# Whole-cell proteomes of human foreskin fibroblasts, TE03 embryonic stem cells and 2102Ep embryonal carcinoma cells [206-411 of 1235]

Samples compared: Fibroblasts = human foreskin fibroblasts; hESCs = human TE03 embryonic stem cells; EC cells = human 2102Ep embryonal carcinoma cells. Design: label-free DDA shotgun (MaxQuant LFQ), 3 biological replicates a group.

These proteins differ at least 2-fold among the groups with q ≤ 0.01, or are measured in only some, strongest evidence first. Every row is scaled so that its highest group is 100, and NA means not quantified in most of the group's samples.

NUP205 Nuclear pore complex protein Nup205: Fibroblasts = 14, hESCs = 100, EC cells = 60
PDLIM7 PDZ and LIM domain protein 7: Fibroblasts = 100, hESCs = 8, EC cells = 18
RTN4 Reticulon-4: Fibroblasts = 100, hESCs = 12, EC cells = 15
PTMA Prothymosin alpha: Fibroblasts = 10, hESCs = 100, EC cells = 76
PCCA Propionyl-CoA carboxylase alpha chain, mitochondrial: Fibroblasts = 18, hESCs = 100, EC cells = 5
NUCB2 Nucleobindin-2: Fibroblasts = 100, hESCs = 12, EC cells = 15
DECR1 2,4-dienoyl-CoA reductase [(3E)-enoyl-CoA-producing], mitochondrial: Fibroblasts = 100, hESCs = 21, EC cells = 11
VPS18 Vacuolar protein sorting-associated protein 18 homolog: Fibroblasts = 100, hESCs = 9, EC cells = 15
PLCD1 1-phosphatidylinositol 4,5-bisphosphate phosphodiesterase delta-1: Fibroblasts = 100, hESCs = NA, EC cells = 5
PPT1 Palmitoyl-protein thioesterase 1: Fibroblasts = 15, hESCs = 100, EC cells = 75
PCYOX1 Prenylcysteine oxidase 1: Fibroblasts = 100, hESCs = 12, EC cells = 33
HLA-A HLA class I histocompatibility antigen, A alpha chain: Fibroblasts = 100, hESCs = 19, EC cells = 10
PPP6R3 Serine/threonine-protein phosphatase 6 regulatory subunit 3: Fibroblasts = 12, hESCs = 100, EC cells = 27
SELENBP1 Methanethiol oxidase: Fibroblasts = 100, hESCs = 23, EC cells = 8
THRAP3 Thyroid hormone receptor-associated protein 3: Fibroblasts = 13, hESCs = 100, EC cells = 79
WDR43 WD repeat-containing protein 43: Fibroblasts = 15, hESCs = 71, EC cells = 100
CBX5 Chromobox protein homolog 5: Fibroblasts = 12, hESCs = 100, EC cells = 61
VAMP3/VAMP2 Vesicle-associated membrane protein 3: Fibroblasts = 100, hESCs = 14, EC cells = 30
RPA2 Replication protein A 32 kDa subunit: Fibroblasts = 11, hESCs = 100, EC cells = 82
PLPP3 Phospholipid phosphatase 3: Fibroblasts = 100, hESCs = 9, EC cells = NA
NSF Vesicle-fusing ATPase: Fibroblasts = 100, hESCs = 12, EC cells = 62
CD44 CD44 antigen: Fibroblasts = 100, hESCs = NA, EC cells = 8
CYB5R3 NADH-cytochrome b5 reductase 3: Fibroblasts = 100, hESCs = 16, EC cells = 17
CAPNS1 Calpain small subunit 1: Fibroblasts = 100, hESCs = 16, EC cells = 14
DRG1 Developmentally-regulated GTP-binding protein 1: Fibroblasts = 10, hESCs = 100, EC cells = 72
TPBG Trophoblast glycoprotein: Fibroblasts = 100, hESCs = 11, EC cells = 23
FAM114A1 Protein NOXP20: Fibroblasts = 100, hESCs = NA, EC cells = 8
ARFGEF1 Brefeldin A-inhibited guanine nucleotide-exchange protein 1: Fibroblasts = 10, hESCs = 100, EC cells = 67
COMT Catechol O-methyltransferase: Fibroblasts = 100, hESCs = 7, EC cells = 18
TES Testin: Fibroblasts = 100, hESCs = 9, EC cells = 22
LRBA Lipopolysaccharide-responsive and beige-like anchor protein: Fibroblasts = 10, hESCs = 100, EC cells = 26
CPPED1 Serine/threonine-protein phosphatase CPPED1: Fibroblasts = 88, hESCs = 14, EC cells = 100
GLG1 Golgi apparatus protein 1: Fibroblasts = 94, hESCs = 100, EC cells = 12
HNRNPAB Heterogeneous nuclear ribonucleoprotein A/B: Fibroblasts = 21, hESCs = 87, EC cells = 100
CHERP Calcium homeostasis endoplasmic reticulum protein: Fibroblasts = 15, hESCs = 95, EC cells = 100
PCNA Proliferating cell nuclear antigen: Fibroblasts = 16, hESCs = 56, EC cells = 100
SCARB2 Lysosome membrane protein 2: Fibroblasts = 100, hESCs = 9, EC cells = 40
PARVA Alpha-parvin: Fibroblasts = 100, hESCs = 14, EC cells = 29
ACAT1 Acetyl-CoA acetyltransferase, mitochondrial: Fibroblasts = 100, hESCs = 35, EC cells = 15
USP7 Ubiquitin carboxyl-terminal hydrolase 7: Fibroblasts = 16, hESCs = 75, EC cells = 100
LAMP2 Lysosome-associated membrane glycoprotein 2: Fibroblasts = 100, hESCs = 13, EC cells = 49
SUPT16H FACT complex subunit SPT16: Fibroblasts = 19, hESCs = 100, EC cells = 55
SLC2A1 Solute carrier family 2, facilitated glucose transporter member 1: Fibroblasts = 10, hESCs = 39, EC cells = 100
SART3 Spliceosome associated factor 3, U4/U6 recycling protein: Fibroblasts = 17, hESCs = 76, EC cells = 100
CAPN2 Calpain-2 catalytic subunit: Fibroblasts = 100, hESCs = NA, EC cells = 8
L1RE1 LINE-1 retrotransposable element ORF1 protein: Fibroblasts = NA, hESCs = 11, EC cells = 100
TMSB4X Thymosin beta-4: Fibroblasts = 62, hESCs = 100, EC cells = 15
FHL2 Four and a half LIM domains protein 2: Fibroblasts = 100, hESCs = NA, EC cells = 10
BLVRA Biliverdin reductase A: Fibroblasts = 100, hESCs = 17, EC cells = 13
LGALS3BP Galectin-3-binding protein: Fibroblasts = 11, hESCs = 100, EC cells = 59
GLIPR2 Golgi-associated plant pathogenesis-related protein 1: Fibroblasts = 100, hESCs = NA, EC cells = 14
MAP1B Microtubule-associated protein 1B: Fibroblasts = 100, hESCs = 25, EC cells = 17
TPM4 Tropomyosin alpha-4 chain: Fibroblasts = 100, hESCs = 24, EC cells = 18
CAVIN1 Caveolae-associated protein 1: Fibroblasts = 100, hESCs = NA, EC cells = 12
TMEM43 Transmembrane protein 43: Fibroblasts = 100, hESCs = 16, EC cells = 30
RRM1 Ribonucleoside-diphosphate reductase large subunit: Fibroblasts = 8, hESCs = 100, EC cells = 27
STX12 Syntaxin-12: Fibroblasts = 100, hESCs = NA, EC cells = 8
AKR7A2 Aflatoxin B1 aldehyde reductase member 2: Fibroblasts = 100, hESCs = 19, EC cells = 34
GBA1 Lysosomal acid glucosylceramidase: Fibroblasts = 100, hESCs = NA, EC cells = 15
ADK Adenosine kinase: Fibroblasts = 100, hESCs = 17, EC cells = 13
NNT NAD(P) transhydrogenase, mitochondrial: Fibroblasts = 100, hESCs = 16, EC cells = NA
COLGALT1 Procollagen galactosyltransferase 1: Fibroblasts = 100, hESCs = 9, EC cells = 36
NPTN Neuroplastin: Fibroblasts = 100, hESCs = 17, EC cells = 6
PLIN3 Perilipin-3: Fibroblasts = 100, hESCs = 21, EC cells = 32
CYFIP1 Cytoplasmic FMR1-interacting protein 1: Fibroblasts = 100, hESCs = 20, EC cells = 43
SRSF9 Serine/arginine-rich splicing factor 9: Fibroblasts = 20, hESCs = 100, EC cells = 75
UGDH UDP-glucose 6-dehydrogenase: Fibroblasts = 100, hESCs = 25, EC cells = 18
NAGK N-acetyl-D-glucosamine kinase: Fibroblasts = 100, hESCs = 17, EC cells = 37
PRPS1 Ribose-phosphate pyrophosphokinase 1: Fibroblasts = 17, hESCs = 100, EC cells = 55
PSIP1 PC4 and SFRS1-interacting protein: Fibroblasts = 21, hESCs = 100, EC cells = 81
TUBB3 Tubulin beta-3 chain: Fibroblasts = 100, hESCs = 19, EC cells = 23
ENAH Protein enabled homolog: Fibroblasts = 16, hESCs = 100, EC cells = 37
ELAC2 Zinc phosphodiesterase ELAC protein 2: Fibroblasts = NA, hESCs = 12, EC cells = 100
CPSF6 Cleavage and polyadenylation specificity factor subunit 6: Fibroblasts = 18, hESCs = 100, EC cells = 57
NQO2 Ribosyldihydronicotinamide dehydrogenase [quinone]: Fibroblasts = 15, hESCs = 100, EC cells = NA
RCN3 Reticulocalbin-3: Fibroblasts = 100, hESCs = 7, EC cells = 34
CAV1 Caveolin-1: Fibroblasts = 100, hESCs = NA, EC cells = 12
PEA15 Astrocytic phosphoprotein PEA-15: Fibroblasts = 100, hESCs = 22, EC cells = 33
NOL6 Nucleolar protein 6: Fibroblasts = 15, hESCs = 50, EC cells = 100
MYDGF Myeloid-derived growth factor: Fibroblasts = 100, hESCs = 18, EC cells = 37
SERPINB6 Serpin B6: Fibroblasts = 100, hESCs = 15, EC cells = 31
PAK1 Serine/threonine-protein kinase PAK 1: Fibroblasts = 12, hESCs = 100, EC cells = 60
LAMB1 Laminin subunit beta-1: Fibroblasts = 100, hESCs = 15, EC cells = 48
STOM Stomatin: Fibroblasts = 76, hESCs = 12, EC cells = 100
GEMIN5 Gem-associated protein 5: Fibroblasts = 15, hESCs = 100, EC cells = 65
DNAJA2 DnaJ homolog subfamily A member 2: Fibroblasts = 16, hESCs = 100, EC cells = 57
ENO2 Gamma-enolase: Fibroblasts = 22, hESCs = 79, EC cells = 100
RBM4/RBM4B RNA-binding protein 4: Fibroblasts = 18, hESCs = 100, EC cells = 60
GSTK1 Glutathione S-transferase kappa 1: Fibroblasts = 100, hESCs = 19, EC cells = 25
SGSH N-sulphoglucosamine sulphohydrolase: Fibroblasts = 100, hESCs = 10, EC cells = 20
ITGB5 Integrin beta-5: Fibroblasts = 100, hESCs = 16, EC cells = 34
TLN1 Talin-1: Fibroblasts = 100, hESCs = 19, EC cells = 28
TBRG4 FAST kinase domain-containing protein 4: Fibroblasts = 15, hESCs = 41, EC cells = 100
MAP1LC3B/MAP1LC3B2 Microtubule-associated protein 1 light chain 3 beta: Fibroblasts = 100, hESCs = 21, EC cells = 17
MARCKSL1 MARCKS-related protein: Fibroblasts = 21, hESCs = 96, EC cells = 100
TFAM Transcription factor A, mitochondrial: Fibroblasts = 10, hESCs = 100, EC cells = 94
RANBP2 E3 SUMO-protein ligase RanBP2: Fibroblasts = 20, hESCs = 100, EC cells = 64
TXNDC5 Thioredoxin domain-containing protein 5: Fibroblasts = 100, hESCs = 22, EC cells = 21
CRABP2 Cellular retinoic acid-binding protein 2: Fibroblasts = 100, hESCs = 19, EC cells = 24
SEPTIN11 Septin-11: Fibroblasts = 100, hESCs = 22, EC cells = 32
CFL2 Cofilin-2: Fibroblasts = 100, hESCs = NA, EC cells = 14
FLII Protein flightless-1 homolog: Fibroblasts = 100, hESCs = 16, EC cells = 32
TRIM28 Transcription intermediary factor 1-beta: Fibroblasts = 21, hESCs = 100, EC cells = 99
PRPSAP2 Phosphoribosyl pyrophosphate synthase-associated protein 2: Fibroblasts = 16, hESCs = 100, EC cells = 85
CYB5R1 NADH-cytochrome b5 reductase 1: Fibroblasts = 100, hESCs = NA, EC cells = 17
SLC25A24 Mitochondrial adenyl nucleotide antiporter SLC25A24: Fibroblasts = 100, hESCs = 32, EC cells = 16
MGST3 Glutathione S-transferase 3, mitochondrial: Fibroblasts = 100, hESCs = 20, EC cells = 67
SUCLG2 Succinate--CoA ligase [GDP-forming] subunit beta, mitochondrial: Fibroblasts = 100, hESCs = 13, EC cells = 17
ANXA5 Annexin A5: Fibroblasts = 100, hESCs = 21, EC cells = 23
ACIN1 Apoptotic chromatin condensation inducer in the nucleus: Fibroblasts = 21, hESCs = 100, EC cells = 70
WASHC5 WASH complex subunit 5: Fibroblasts = 100, hESCs = 23, EC cells = 15
SET Protein SET: Fibroblasts = 26, hESCs = 100, EC cells = 85
SCD Stearoyl-CoA desaturase: Fibroblasts = 100, hESCs = 22, EC cells = 15
ZC3H4 Zinc finger CCCH domain-containing protein 4: Fibroblasts = 8, hESCs = 100, EC cells = 34
MSN Moesin: Fibroblasts = 100, hESCs = 25, EC cells = 53
ARPC1B Actin-related protein 2/3 complex subunit 1B: Fibroblasts = 100, hESCs = 25, EC cells = 38
EZR Ezrin: Fibroblasts = 23, hESCs = 97, EC cells = 100
ERGIC3 Endoplasmic reticulum-Golgi intermediate compartment protein 3: Fibroblasts = 100, hESCs = 21, EC cells = 56
ARHGAP1 Rho GTPase-activating protein 1: Fibroblasts = 100, hESCs = 24, EC cells = 27
NEK9 Serine/threonine-protein kinase Nek9: Fibroblasts = 100, hESCs = 17, EC cells = NA
HMGCL Hydroxymethylglutaryl-CoA lyase, mitochondrial: Fibroblasts = 100, hESCs = 17, EC cells = 36
TSTD1 Thiosulfate:glutathione sulfurtransferase: Fibroblasts = NA, hESCs = 100, EC cells = 13
CYP51A1 Lanosterol 14-alpha demethylase: Fibroblasts = 100, hESCs = 17, EC cells = 10
FKBP10 Peptidyl-prolyl cis-trans isomerase FKBP10: Fibroblasts = 100, hESCs = 15, EC cells = 30
HDAC2 Histone deacetylase 2: Fibroblasts = 20, hESCs = 100, EC cells = 47
ITGB1 Integrin beta-1: Fibroblasts = 100, hESCs = 21, EC cells = 39
TMPO Lamina-associated polypeptide 2, isoform alpha: Fibroblasts = 23, hESCs = 86, EC cells = 100
MARCKS Myristoylated alanine-rich C-kinase substrate: Fibroblasts = 100, hESCs = 39, EC cells = 23
NUP93 Nuclear pore complex protein Nup93: Fibroblasts = 25, hESCs = 100, EC cells = 93
GSTO1 Glutathione S-transferase omega-1: Fibroblasts = 100, hESCs = 23, EC cells = 37
TSR1 Pre-rRNA-processing protein TSR1 homolog: Fibroblasts = 13, hESCs = 25, EC cells = 100
CD276 CD276 antigen: Fibroblasts = 100, hESCs = 15, EC cells = NA
C12orf57 Protein C10: Fibroblasts = 18, hESCs = 43, EC cells = 100
BCAT1 Branched-chain-amino-acid aminotransferase, cytosolic: Fibroblasts = 23, hESCs = 29, EC cells = 100
GSTM2 Glutathione S-transferase Mu 2: Fibroblasts = 100, hESCs = 30, EC cells = 22
CRTAP Cartilage-associated protein: Fibroblasts = 100, hESCs = 19, EC cells = 37
STAT2 Signal transducer and activator of transcription 2: Fibroblasts = 100, hESCs = 21, EC cells = 15
NT5E 5'-nucleotidase: Fibroblasts = 100, hESCs = NA, EC cells = 14
PPIB Peptidyl-prolyl cis-trans isomerase B: Fibroblasts = 100, hESCs = 26, EC cells = 34
COTL1 Coactosin-like protein: Fibroblasts = 100, hESCs = 22, EC cells = 32
UBE2L6 Ubiquitin/ISG15-conjugating enzyme E2 L6: Fibroblasts = 100, hESCs = 13, EC cells = NA
SEC24D Protein transport protein Sec24D: Fibroblasts = 100, hESCs = 19, EC cells = 24
PALLD Palladin: Fibroblasts = 100, hESCs = NA, EC cells = 15
HADHB Trifunctional enzyme subunit beta, mitochondrial: Fibroblasts = 100, hESCs = 24, EC cells = 47
NUP107 Nuclear pore complex protein Nup107: Fibroblasts = 13, hESCs = 100, EC cells = 94
RBM8A RNA-binding protein 8A: Fibroblasts = 20, hESCs = 49, EC cells = 100
ARL8B ADP-ribosylation factor-like protein 8B: Fibroblasts = 100, hESCs = 11, EC cells = 24
LDHB L-lactate dehydrogenase B chain: Fibroblasts = 26, hESCs = 50, EC cells = 100
RBBP7 Histone-binding protein RBBP7: Fibroblasts = 15, hESCs = 100, EC cells = 62
DNM1L Dynamin-1-like protein: Fibroblasts = 25, hESCs = 26, EC cells = 100
PROCR Endothelial protein C receptor: Fibroblasts = 100, hESCs = 21, EC cells = 40
MACF1 Microtubule actin crosslinking factor 1: Fibroblasts = 24, hESCs = 44, EC cells = 100
LYPLA1 Acyl-protein thioesterase 1: Fibroblasts = 23, hESCs = 100, EC cells = 72
FAM120A Constitutive coactivator of PPAR-gamma-like protein 1: Fibroblasts = 100, hESCs = NA, EC cells = 16
GTPBP4 GTP-binding protein 4: Fibroblasts = 18, hESCs = 57, EC cells = 100
TBL3 Transducin beta-like protein 3: Fibroblasts = 16, hESCs = 100, EC cells = 70
NCL Nucleolin: Fibroblasts = 30, hESCs = 100, EC cells = 70
RAB13 Ras-related protein Rab-13: Fibroblasts = 100, hESCs = 31, EC cells = 12
RCN1 Reticulocalbin-1: Fibroblasts = 100, hESCs = 24, EC cells = 51
TCIRG1 V-type proton ATPase 116 kDa subunit a 3: Fibroblasts = 100, hESCs = NA, EC cells = 16
ARF6 ADP-ribosylation factor 6: Fibroblasts = 100, hESCs = 20, EC cells = 23
SLC25A4 ADP/ATP translocase 1: Fibroblasts = 20, hESCs = 100, EC cells = 48
TCERG1 Transcription elongation regulator 1: Fibroblasts = 20, hESCs = 81, EC cells = 100
FSTL1 Follistatin-related protein 1: Fibroblasts = 100, hESCs = 93, EC cells = 20
ASNS Asparagine synthetase [glutamine-hydrolyzing]: Fibroblasts = 11, hESCs = 34, EC cells = 100
MYO18A Unconventional myosin-XVIIIa: Fibroblasts = 100, hESCs = 19, EC cells = 46
PFAS Phosphoribosylformylglycinamidine synthase: Fibroblasts = 23, hESCs = 49, EC cells = 100
SNX18 Sorting nexin-18: Fibroblasts = 100, hESCs = NA, EC cells = 16
RAVER1 Ribonucleoprotein PTB-binding 1: Fibroblasts = 16, hESCs = 76, EC cells = 100
TMX3 Protein disulfide-isomerase TMX3: Fibroblasts = 100, hESCs = 20, EC cells = 23
NOP2 28S rRNA (cytosine(4447)-C(5))-methyltransferase: Fibroblasts = NA, hESCs = 27, EC cells = 100
ZYX Zyxin: Fibroblasts = 100, hESCs = 26, EC cells = 43
FLOT1 Flotillin-1: Fibroblasts = 100, hESCs = 39, EC cells = 19
TOLLIP Toll-interacting protein: Fibroblasts = 100, hESCs = 20, EC cells = 24
HMGB2 High mobility group protein B2: Fibroblasts = 29, hESCs = 100, EC cells = 46
FMR1 Fragile X messenger ribonucleoprotein 1: Fibroblasts = 30, hESCs = 18, EC cells = 100
SNX3 Sorting nexin-3: Fibroblasts = 100, hESCs = 27, EC cells = 45
GLUD1/GLUD2 Glutamate dehydrogenase 1, mitochondrial: Fibroblasts = 100, hESCs = 26, EC cells = 43
ARMCX3 Armadillo repeat-containing X-linked protein 3: Fibroblasts = 100, hESCs = NA, EC cells = 17
COPG1 Coatomer subunit gamma-1: Fibroblasts = 100, hESCs = 28, EC cells = 56
BOP1 Ribosome biogenesis protein BOP1: Fibroblasts = 17, hESCs = 53, EC cells = 100
TOP2A DNA topoisomerase 2-alpha: Fibroblasts = NA, hESCs = 100, EC cells = 29
MYBBP1A Myb-binding protein 1A: Fibroblasts = 26, hESCs = 46, EC cells = 100
ADD1 Alpha-adducin: Fibroblasts = 100, hESCs = 46, EC cells = 26
CALD1 Caldesmon: Fibroblasts = 100, hESCs = 30, EC cells = 35
PAICS Bifunctional phosphoribosylaminoimidazole carboxylase/phosphoribosylaminoimidazole succinocarboxamide synthetase: Fibroblasts = 27, hESCs = 100, EC cells = 68
U2SURP U2 snRNP-associated SURP motif-containing protein: Fibroblasts = 21, hESCs = 100, EC cells = 81
PGRMC1 Membrane-associated progesterone receptor component 1: Fibroblasts = 100, hESCs = 33, EC cells = 25
PSME3 Proteasome activator complex subunit 3: Fibroblasts = 16, hESCs = 34, EC cells = 100
CSNK2A1/CSNK2A3 Casein kinase II subunit alpha: Fibroblasts = 28, hESCs = 43, EC cells = 100
PDS5B Sister chromatid cohesion protein PDS5 homolog B: Fibroblasts = 28, hESCs = 100, EC cells = 21
RCC1 Regulator of chromosome condensation: Fibroblasts = 29, hESCs = 72, EC cells = 100
COL6A3 Collagen alpha-3(VI) chain: Fibroblasts = 100, hESCs = NA, EC cells = 16
EHD1 EH domain-containing protein 1: Fibroblasts = 100, hESCs = NA, EC cells = 21
NIPSNAP1 Protein NipSnap homolog 1: Fibroblasts = 38, hESCs = 100, EC cells = 24
POGLUT3 Protein O-glucosyltransferase 3: Fibroblasts = 100, hESCs = 22, EC cells = NA
MPV17 Mitochondrial inner membrane protein Mpv17: Fibroblasts = 100, hESCs = 14, EC cells = NA
POFUT1 GDP-fucose protein O-fucosyltransferase 1: Fibroblasts = 100, hESCs = 19, EC cells = 58
MRTO4 mRNA turnover protein 4 homolog: Fibroblasts = 23, hESCs = 79, EC cells = 100
SMC2 Structural maintenance of chromosomes protein 2: Fibroblasts = 12, hESCs = 100, EC cells = 27
CSTB Cystatin-B: Fibroblasts = 100, hESCs = 29, EC cells = 41
RECQL ATP-dependent DNA helicase Q1: Fibroblasts = 49, hESCs = 30, EC cells = 100
SCAF4 SR-related and CTD-associated factor 4: Fibroblasts = 24, hESCs = 100, EC cells = 80
ERGIC1 Endoplasmic reticulum-Golgi intermediate compartment protein 1: Fibroblasts = 100, hESCs = 24, EC cells = 31
MYH9 Myosin-9: Fibroblasts = 100, hESCs = 30, EC cells = 24
SLC25A1 Tricarboxylate transport protein, mitochondrial: Fibroblasts = 100, hESCs = 31, EC cells = 22